Mouse colon metabolites across radiation doses with or without iron loading (negative-mode LC-MS)

Mice were infused with iron dextran to mimic transfusional iron overload, or with saline as a control. They then received caesium-137 gamma irradiation at 7, 8, 9, 10 or 11 Gy, split into two fractions, or were not irradiated. Colon tissue was taken four days later and extracted with organic solvent. Irradiation injures the intestinal lining and can reshape the gut microbiota, whose products reach colon tissue.

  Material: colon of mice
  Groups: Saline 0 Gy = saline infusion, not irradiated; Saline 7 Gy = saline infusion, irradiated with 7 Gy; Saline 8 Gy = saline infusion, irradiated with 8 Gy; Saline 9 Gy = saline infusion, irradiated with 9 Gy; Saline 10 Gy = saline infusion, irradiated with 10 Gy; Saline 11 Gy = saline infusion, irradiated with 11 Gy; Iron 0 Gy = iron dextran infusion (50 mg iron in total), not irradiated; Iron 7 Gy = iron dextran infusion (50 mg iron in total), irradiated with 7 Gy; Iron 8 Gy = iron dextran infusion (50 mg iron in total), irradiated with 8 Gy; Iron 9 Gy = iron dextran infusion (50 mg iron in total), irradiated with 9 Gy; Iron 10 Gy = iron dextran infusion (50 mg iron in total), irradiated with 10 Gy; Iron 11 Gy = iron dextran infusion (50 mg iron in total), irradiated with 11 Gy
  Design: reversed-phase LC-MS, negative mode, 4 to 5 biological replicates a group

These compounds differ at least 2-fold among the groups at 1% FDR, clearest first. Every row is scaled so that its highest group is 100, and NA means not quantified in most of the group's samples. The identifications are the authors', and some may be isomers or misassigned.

| Metabolite | Saline 0 Gy | Saline 7 Gy | Saline 8 Gy | Saline 9 Gy | Saline 10 Gy | Saline 11 Gy | Iron 0 Gy | Iron 7 Gy | Iron 8 Gy | Iron 9 Gy | Iron 10 Gy | Iron 11 Gy |
| --- | --- | --- | --- | --- | --- | --- | --- | --- | --- | --- | --- | --- |
| 3-Methyldioxyindole | 3 | 9 | 3 | 27 | 100 | 24 | 3 | 3 | 3 | 4 | 29 | 3 |
| 3-Sulfocatechol | 22 | 28 | 6 | 41 | 100 | 40 | 15 | 6 | 6 | 15 | 34 | 11 |
| Quinolinic acid | 100 | 27 | 13 | 43 | 38 | 26 | 21 | 16 | 15 | 20 | 29 | 15 |
| Succinic acid | 58 | 85 | 100 | 60 | 90 | 37 | 26 | 88 | 61 | 46 | 55 | 6 |
| Valeric acid | 6 | 10 | 5 | 23 | 100 | 91 | 6 | 4 | 6 | 11 | 24 | 10 |
| ADP-ribose | 81 | 42 | 79 | 40 | 62 | 8 | 100 | 64 | 45 | 29 | 13 | 10 |
| Dodecanedioic acid | 23 | 81 | 15 | 50 | 100 | 100 | 17 | 12 | 15 | 24 | 54 | 13 |
| Fumaric acid | 65 | 52 | 61 | 53 | 34 | 71 | 85 | 52 | 69 | 86 | 100 | 86 |
| gamma-Glutamyltaurine | 50 | 36 | 20 | 44 | 34 | 63 | 46 | 36 | 41 | 65 | 100 | 41 |
| 2-Hydroxyglutaric acid | 37 | 67 | 31 | 76 | 100 | 52 | 45 | 33 | 31 | 51 | 53 | 30 |
| Indole-3-acetic acid | 14 | 60 | 70 | 33 | 37 | 51 | 37 | 30 | 77 | 71 | 72 | 100 |
| UDP-glucose | 86 | 65 | 65 | 30 | 48 | 19 | 88 | 85 | 100 | 40 | 39 | 51 |
| Thymine | 29 | 41 | 25 | 81 | 100 | 51 | 25 | 20 | 31 | 38 | 55 | 27 |
| Pyruvic acid | 100 | 65 | 44 | 43 | 36 | 60 | 71 | 60 | 62 | 48 | 79 | 74 |
| Allantoin | 78 | 42 | 53 | 40 | 40 | 39 | 100 | 54 | 67 | 70 | 51 | 60 |
| Malic acid | 78 | 72 | 65 | 56 | 41 | 76 | 100 | 59 | 78 | 83 | 97 | 76 |
| Lactic acid | 100 | 64 | 63 | 60 | 38 | 64 | 78 | 76 | 76 | 61 | 77 | 68 |

Several microbially derived compounds peak in saline-treated mice given 10 Gy, including 3-methyldioxyindole, 3-sulfocatechol and valeric acid, and they do not rise steadily with dose. ADP-ribose and UDP-glucose are lower at the highest doses in both saline and iron groups. Quinolinic acid is highest in unirradiated saline controls.